## Protein levels in human induced pluripotent stem cells, iPSC-derived endothelial cells and umbilical vein endothelial cells [1-382 of 1910]

Human induced pluripotent stem cells were differentiated over three weeks into vascular endothelial cells with small molecules and growth factors, without cell sorting. The undifferentiated stem cells, the derived endothelial cells and human umbilical vein endothelial cells (HUVECs), a standard endothelial reference, were profiled by label-free data-independent acquisition proteomics. Comparing the three shows how far the derived cells have moved from the pluripotent state towards a mature endothelial proteome.

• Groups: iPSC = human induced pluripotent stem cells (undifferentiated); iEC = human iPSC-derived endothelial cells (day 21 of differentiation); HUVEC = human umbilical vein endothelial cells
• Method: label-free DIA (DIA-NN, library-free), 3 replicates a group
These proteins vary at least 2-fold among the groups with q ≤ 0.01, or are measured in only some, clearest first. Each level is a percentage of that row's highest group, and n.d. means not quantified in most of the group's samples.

| symbol | iPSC | iEC | HUVEC |
| --- | --- | --- | --- |
| TGM2 | <1 | 93 | 100 |
| ANXA1 | <1 | 77 | 100 |
| CAVIN1 | <1 | 40 | 100 |
| LGALS1 | <1 | 52 | 100 |
| ANPEP | <1 | 2 | 100 |
| KRT8 | 29 | 100 | <1 |
| LIN28A | 100 | <1 | n.d. |
| PHGDH | 100 | 40 | <1 |
| HSPB1 | 1 | 54 | 100 |
| TGFB1I1 | <1 | 100 | 31 |
| CLDN6 | 100 | <1 | n.d. |
| CD44 | <1 | 49 | 100 |
| VIM | <1 | 91 | 100 |
| CRIP2 | <1 | 40 | 100 |
| AHNAK | 1 | 72 | 100 |
| EHD2 | 1 | 49 | 100 |
| DAB2 | 1 | 35 | 100 |
| TOP2A | 100 | 2 | 2 |
| CKB | 100 | 19 | <1 |
| NDRG1 | <1 | 13 | 100 |
| MCAM | <1 | 25 | 100 |
| ANXA2 | 2 | 77 | 100 |
| ITGA5 | 2 | 30 | 100 |
| ENDOD1 | 2 | 100 | 68 |
| SERPINB8 | 2 | 36 | 100 |
| PDLIM4 | 2 | 28 | 100 |
| CYP2S1 | 100 | 4 | 2 |
| ZMYM2 | 100 | 7 | 2 |
| CDC42EP1 | 2 | 100 | 51 |
| CSRP1 | 2 | 100 | 74 |
| ITGA3 | 2 | 100 | 17 |
| NEFL/NEFM/VIM/… | 2 | 100 | 81 |
| FN1 | 1 | 100 | 11 |
| MCM5 | 100 | 2 | 8 |
| CAPN2 | 2 | 59 | 100 |
| NHERF1 | 100 | 3 | 2 |
| GPT2 | 100 | 9 | 2 |
| MCM7 | 100 | 2 | 7 |
| PTPRJ | 2 | 100 | 72 |
| RAB32 | 2 | 71 | 100 |
| MCM2 | 100 | 2 | 7 |
| PSIP1 | 100 | 4 | 3 |
| SLC1A4 | 2 | 100 | 6 |
| CHSY3 | 2 | 100 | 12 |
| MCM4 | 100 | 2 | 7 |
| FLNC | 3 | 100 | 79 |
| PARP4 | 3 | 28 | 100 |
| PDLIM3 | 2 | 100 | 6 |
| PATZ1 | 100 | 8 | 3 |
| RBPMS2 | 100 | 3 | n.d. |
| GBE1 | 2 | 27 | 100 |
| KRT18 | 20 | 100 | 2 |
| DNAJB4 | 4 | 100 | 43 |
| PLXND1 | 2 | 50 | 100 |
| DTX3L | 2 | 6 | 100 |
| CBX2 | 100 | 3 | 11 |
| ITGA4 | 2 | 100 | 16 |
| MCM6 | 100 | 2 | 6 |
| KDELR3 | 4 | 100 | 41 |
| SLC2A3 | 100 | 10 | 5 |
| RFTN1 | 4 | 100 | 26 |
| PTBP2 | 100 | 3 | 16 |
| SLC2A1 | 100 | 22 | 3 |
| KCTD12 | 3 | 59 | 100 |
| TUBB6 | 3 | 46 | 100 |
| MFGE8 | 100 | 26 | 2 |
| CXADR | 100 | 4 | 4 |
| ASS1 | 100 | 3 | n.d. |
| FKBP9 | 5 | 100 | 63 |
| MCM3 | 100 | 3 | 9 |
| FANCI | 100 | 2 | 7 |
| SNCA | 2 | 21 | 100 |
| SERPINB2 | n.d. | 2 | 100 |
| TSPO | 4 | 67 | 100 |
| PARVA | 4 | 100 | 66 |
| EPCAM | 100 | 4 | n.d. |
| CSRP2 | 100 | 90 | 2 |
| RIF1 | 100 | 4 | 6 |
| CAST | 3 | 38 | 100 |
| FAM210B | 4 | 20 | 100 |
| MAL2 | 100 | 3 | n.d. |
| FCGRT | 2 | 87 | 100 |
| ITGA2 | 4 | 46 | 100 |
| CCN2 | 3 | 100 | 39 |
| CPT1A | 3 | 27 | 100 |
| WDHD1 | 100 | 3 | 12 |
| RBMS2 | 3 | 45 | 100 |
| ZNF217 | 100 | 3 | n.d. |
| INCENP | 100 | 4 | 10 |
| GPC4 | 100 | 3 | n.d. |
| AFAP1 | 4 | 100 | 36 |
| IKBIP | 6 | 100 | 78 |
| NCEH1 | 5 | 84 | 100 |
| NEXN | 5 | 100 | 8 |
| PAPSS2 | 5 | 100 | 75 |
| FNDC3B | 6 | 100 | 49 |
| SEC14L2 | 2 | 36 | 100 |
| PDLIM7 | 5 | 100 | 64 |
| TAGLN2 | 3 | 57 | 100 |
| MDN1 | 100 | 6 | 5 |
| PLOD2 | 4 | 29 | 100 |
| CKMT1A | 100 | 3 | n.d. |
| GSTO1 | 4 | 63 | 100 |
| CNRIP1 | 3 | 42 | 100 |
| SPR | 5 | 35 | 100 |
| SMARCD1 | 100 | 9 | 4 |
| EHD1 | 6 | 42 | 100 |
| ZNF462 | 100 | 5 | n.d. |
| TMEM263 | 4 | 100 | 33 |
| LMNA | 6 | 92 | 100 |
| COL1A1 | 9 | 100 | 3 |
| DHCR24 | 100 | 15 | 4 |
| MRC2 | 6 | 100 | 17 |
| GLDC | 100 | 4 | n.d. |
| SMARCC1 | 100 | 14 | 6 |
| MTA3 | 100 | 7 | 4 |
| APOE | 100 | 5 | 4 |
| COL5A1 | 3 | 100 | 18 |
| P4HA2 | 5 | 100 | 39 |
| SKA1 | 100 | n.d. | 3 |
| PLK1 | 100 | n.d. | 5 |
| PHIP | 100 | 7 | 5 |
| HPCAL1 | 5 | 23 | 100 |
| PARP1 | 100 | 10 | 6 |
| ADAM9 | 6 | 86 | 100 |
| NSUN5 | 100 | 22 | 5 |
| SLC29A1 | 100 | 5 | 40 |
| KAT7 | 100 | 9 | 5 |
| RAB22A | 5 | 100 | 100 |
| RIGI | 4 | 5 | 100 |
| DOCK9 | 5 | 50 | 100 |
| MYOF | 6 | 100 | 88 |
| EHD4 | 5 | 45 | 100 |
| NUP210 | 100 | 3 | n.d. |
| CFL2 | 5 | 88 | 100 |
| ITPR3 | 9 | 6 | 100 |
| MEST | 30 | 100 | 3 |
| ARG2 | 100 | 5 | n.d. |
| ALPL | 100 | 4 | n.d. |
| TMCC3 | 5 | 78 | 100 |
| DNASE1L1 | 5 | 81 | 100 |
| SLFN5 | 7 | 95 | 100 |
| ILK | 7 | 100 | 67 |
| EFEMP1 | 4 | 100 | 81 |
| CST3 | 6 | 39 | 100 |
| PPM1F | 7 | 52 | 100 |
| TANC1 | 5 | 57 | 100 |
| COL4A2 | 3 | 100 | 10 |
| FDFT1 | 100 | 16 | 6 |
| CPM | 2 | 100 | n.d. |
| SMPD1 | 6 | 67 | 100 |
| IFI35 | 3 | 11 | 100 |
| ANTXR2 | 6 | 100 | 60 |
| KIFC1 | 100 | n.d. | 5 |
| TMEM97 | 100 | 14 | 6 |
| SLC16A1 | 100 | 7 | 8 |
| CD59 | 4 | 15 | 100 |
| CHAF1B | 100 | 4 | 4 |
| JAK1 | 4 | 36 | 100 |
| PARP9 | 5 | 8 | 100 |
| EPB41L3 | 6 | 7 | 100 |
| KPNA2 | 100 | 6 | 15 |
| PRIM2 | 100 | 7 | 12 |
| FERMT3 | n.d. | 5 | 100 |
| ZYX | 6 | 68 | 100 |
| SINHCAF | 100 | 5 | 4 |
| LNPEP | 8 | 100 | 75 |
| TIMP2 | 5 | 67 | 100 |
| CHAF1A | 100 | 3 | 11 |
| ZNF106 | 100 | 4 | 11 |
| KIF23 | 100 | 9 | 6 |
| AASS | 100 | 13 | 7 |
| DPP4 | 5 | 27 | 100 |
| CROT | 3 | 100 | 12 |
| BEND3 | 100 | 8 | 6 |
| COMT | 8 | 57 | 100 |
| PLOD1 | 8 | 100 | 55 |
| BRD3 | 100 | 7 | 19 |
| ZMYND8 | 100 | 9 | 7 |
| PROCR | 9 | 14 | 100 |
| SERPINB6 | 6 | 83 | 100 |
| TRIM24 | 100 | 6 | 8 |
| NOS3 | 22 | 6 | 100 |
| RAB11FIP5 | 8 | 51 | 100 |
| PARP14 | 7 | 9 | 100 |
| PLEC | 10 | 72 | 100 |
| GNAO1 | 100 | 5 | n.d. |
| CHD7 | 100 | 14 | 6 |
| SLC7A5 | 100 | 68 | 6 |
| HSPA12B | 10 | 4 | 100 |
| H2BC20P/H2BC19P | 100 | 9 | 8 |
| KIF11 | 100 | n.d. | 6 |
| RBPMS | 100 | 20 | 6 |
| CTSB | 7 | 65 | 100 |
| STX12 | 9 | 85 | 100 |
| PALLD | 7 | 100 | 11 |
| H2AZ1/H2AZ2 | 100 | 8 | 5 |
| LIMS1 | 8 | 100 | 72 |
| MAZ | 100 | 3 | n.d. |
| TLN1 | 8 | 100 | 94 |
| TEP1 | 5 | 34 | 100 |
| RELA | 7 | 86 | 100 |
| SPARC | 5 | 100 | 84 |
| QSER1 | 100 | 6 | n.d. |
| CRABP2 | 100 | 4 | n.d. |
| DYSF | 5 | 33 | 100 |
| PTGR3 | 6 | 63 | 100 |
| PCYT1A | 9 | 100 | 77 |
| PDLIM5 | 8 | 100 | 59 |
| ZNF281 | 100 | 20 | 7 |
| KDM1A | 100 | 17 | 8 |
| S100A11 | 6 | 88 | 100 |
| NEK7 | 5 | 100 | 39 |
| MSH6 | 100 | 8 | 10 |
| VAT1L | 100 | 21 | 6 |
| ECE1 | 10 | 88 | 100 |
| PWWP2A | 100 | 7 | n.d. |
| CDK1 | 100 | 6 | 13 |
| SMTN | 5 | 58 | 100 |
| CHEK1 | 100 | 7 | 4 |
| L3HYPDH | 5 | 67 | 100 |
| STK26 | 100 | 33 | 4 |
| TRAM2 | 7 | 57 | 100 |
| SMARCA4 | 100 | 13 | 8 |
| CCDC50 | 6 | 52 | 100 |
| ROR1 | 100 | 13 | 5 |
| SLC39A7 | 100 | 31 | 5 |
| ANK3 | 100 | 20 | 6 |
| FKBP7 | 8 | 100 | 71 |
| MDC1 | 100 | 8 | 9 |
| LPCAT2 | 6 | 100 | 73 |
| MSN | 8 | 45 | 100 |
| GSTM3 | 8 | 100 | 38 |
| SGSH | 6 | 46 | 100 |
| HSPA4L | 18 | 8 | 100 |
| STAG2 | 100 | 9 | 8 |
| HCLS1 | 36 | 7 | 100 |
| MYH9 | 10 | 100 | 96 |
| ITPRID2 | 5 | 100 | 53 |
| GNPDA2 | 7 | 73 | 100 |
| FAHD1 | 10 | 39 | 100 |
| CBX5 | 100 | 12 | 9 |
| NIPSNAP3A | 9 | 76 | 100 |
| JADE1 | 100 | 5 | n.d. |
| RIT1 | 9 | 98 | 100 |
| FAM120A | 11 | 65 | 100 |
| ANXA4 | 5 | 31 | 100 |
| TRPV4 | 2 | n.d. | 100 |
| PRPF38A | 100 | 19 | 7 |
| ISG15 | 3 | 9 | 100 |
| LGALS3BP | 100 | 9 | 6 |
| NIBAN2 | 9 | 72 | 100 |
| PTX3 | 4 | 40 | 100 |
| MAGI1 | 100 | 12 | 4 |
| HOOK3 | 8 | 100 | 68 |
| ZNF532 | 100 | 8 | n.d. |
| FKBP1A | 6 | 20 | 100 |
| ANXA3 | 4 | 5 | 100 |
| DNMT1 | 100 | 10 | 18 |
| PDS5B | 100 | 13 | 7 |
| EED | 100 | 8 | 11 |
| POLA1 | 100 | 7 | 25 |
| NMT2 | 8 | 38 | 100 |
| PVR | 7 | 63 | 100 |
| DDX18 | 100 | 14 | 8 |
| COL4A1 | 4 | 100 | 12 |
| PNPO | 5 | 14 | 100 |
| ALDOC | 100 | 38 | 6 |
| ING2 | 100 | 6 | n.d. |
| CPQ | 6 | 100 | 26 |
| ALDH1L2 | 7 | 100 | n.d. |
| ARHGAP18 | 4 | 19 | 100 |
| CEBPZ | 100 | 11 | 9 |
| CALD1 | 6 | 100 | 28 |
| HELLS | 100 | 8 | 6 |
| RBPJ | 100 | 13 | 10 |
| PDK3 | 100 | 5 | 21 |
| SIN3A | 100 | 17 | 10 |
| PLOD3 | 11 | 100 | 56 |
| DES | 5 | 100 | 69 |
| ARID1A | 100 | 17 | 8 |
| MYADM | 11 | 100 | 47 |
| MCUB | 5 | n.d. | 100 |
| CD109 | 5 | 20 | 100 |
| BPTF | 100 | 12 | 10 |
| PPP1R18 | 11 | 82 | 100 |
| BAG3 | 8 | 54 | 100 |
| MGME1 | 100 | 9 | 14 |
| PSAT1 | 100 | 37 | 7 |
| BRD1 | 100 | 7 | n.d. |
| ZNF687 | 100 | 7 | n.d. |
| PXN | 9 | 44 | 100 |
| GALNT4 | 5 | 100 | 81 |
| ARID2 | 100 | 14 | 6 |
| MSH2 | 100 | 11 | 16 |
| ERBB2 | 100 | 10 | 8 |
| PNP | 7 | 26 | 100 |
| CD55 | 4 | 7 | 100 |
| Q6ZSR9 | 12 | 100 | 76 |
| NMI | 5 | 12 | 100 |
| TMEM109 | 9 | 54 | 100 |
| SNX9 | 12 | 67 | 100 |
| L2HGDH | 100 | 10 | 14 |
| H1-10 | 100 | 9 | 13 |
| TTK | 100 | n.d. | 7 |
| MYO5A | 10 | 30 | 100 |
| H1-5 | 100 | 11 | 10 |
| MGST2 | 7 | 42 | 100 |
| NCAPG2 | 100 | n.d. | 7 |
| PRXL2C | 5 | 36 | 100 |
| NSD2 | 100 | 5 | 16 |
| TPM1 | 54 | 100 | 6 |
| RCC2 | 100 | 21 | 14 |
| KCNAB2 | 6 | n.d. | 100 |
| ITGA1 | 5 | 100 | 5 |
| AKT1 | 8 | 78 | 100 |
| CPPED1 | 7 | 56 | 100 |
| VAMP3 | 13 | 79 | 100 |
| RCN3 | 8 | 26 | 100 |
| SYDE1 | 7 | 100 | 22 |
| SRR | 6 | 43 | 100 |
| ABCD1 | 7 | 100 | 63 |
| EOGT | 9 | 95 | 100 |
| SIRT2 | 9 | 62 | 100 |
| GALNT6 | 8 | 48 | 100 |
| ATAD2B | 100 | 16 | 7 |
| POGZ | 100 | 17 | 9 |
| RSU1 | 11 | 100 | 65 |
| PITRM1 | 12 | 68 | 100 |
| ARRB1 | 7 | 82 | 100 |
| PRPS1 | 100 | 22 | 6 |
| STRBP | 100 | 12 | 13 |
| H2AC21 | 100 | 17 | 10 |
| TCIRG1 | 11 | 75 | 100 |
| PPFIBP1 | 13 | 82 | 100 |
| SNX18 | 8 | 100 | 65 |
| SUN2 | 11 | 86 | 100 |
| PTGIS | 100 | 10 | n.d. |
| UAP1 | 7 | 50 | 100 |
| ICAM2 | n.d. | 6 | 100 |
| ELOVL1 | 13 | 100 | 91 |
| GPNMB | 6 | 34 | 100 |
| H1-4/H1-3/H1-2 | 100 | 16 | 13 |
| RFC3 | 100 | 15 | 9 |
| CKAP4 | 14 | 100 | 83 |
| ING5 | 100 | 10 | 8 |
| FLNB | 15 | 77 | 100 |
| BAZ2A | 100 | 14 | 10 |
| PODXL | 100 | 8 | 71 |
| PBRM1 | 100 | 15 | 8 |
| UHRF1 | 100 | 8 | 13 |
| HSPA12A | 14 | 9 | 100 |
| HIP1R | 9 | 47 | 100 |
| CYRIA | 8 | 41 | 100 |
| MAN1A1 | 9 | 100 | 87 |
| UTP11 | 100 | 7 | 9 |
| UTP20 | 100 | 13 | 11 |
| SQOR | n.d. | 8 | 100 |
| PALM2AKAP2 | 9 | 38 | 100 |
| LOX | n.d. | 100 | 11 |
| APOBEC3B | 100 | 6 | n.d. |
| TMSB4X | 3 | 24 | 100 |
| ITSN2 | 10 | 57 | 100 |
| PPIC | 14 | 100 | 78 |
| CTDSPL2 | 100 | 8 | n.d. |
| H3-7 | 100 | 14 | 13 |
| AK1 | 8 | 40 | 100 |
| MASTL | 100 | 6 | 15 |
| ORC3 | 100 | 15 | 9 |
| MAP4 | 10 | 65 | 100 |
| MREG | 100 | 9 | n.d. |
| IDUA | 4 | 58 | 100 |
| RNF2 | 100 | 20 | 12 |
| SPOUT1 | 100 | 19 | 10 |
| OSTF1 | 9 | 58 | 100 |
| MANBA | 100 | 49 | 11 |
| CCNB1 | 100 | n.d. | 10 |
| SLC39A14 | 100 | 12 | 7 |
| HAGH | 9 | 33 | 100 |
| ORC2 | 100 | 10 | 29 |
| COL6A1 | 50 | 100 | 12 |
| L1TD1 | 100 | 8 | n.d. |

Pluripotency proteins LIN28A and claudin-6 peak in the stem cells and were not detected in HUVECs, while adhesion and cytoskeletal proteins such as transglutaminase 2, annexin A1, caveolae-associated protein 1, galectin-1 and vimentin are highest in HUVECs and reach intermediate to high levels in the derived endothelial cells. Some markers lag in the derived cells, notably aminopeptidase N (CD13) and MCAM (CD146), which stay far below HUVEC levels. The derived cultures are not purely endothelial, and keratin 8 peaking in them points to some non-endothelial cells.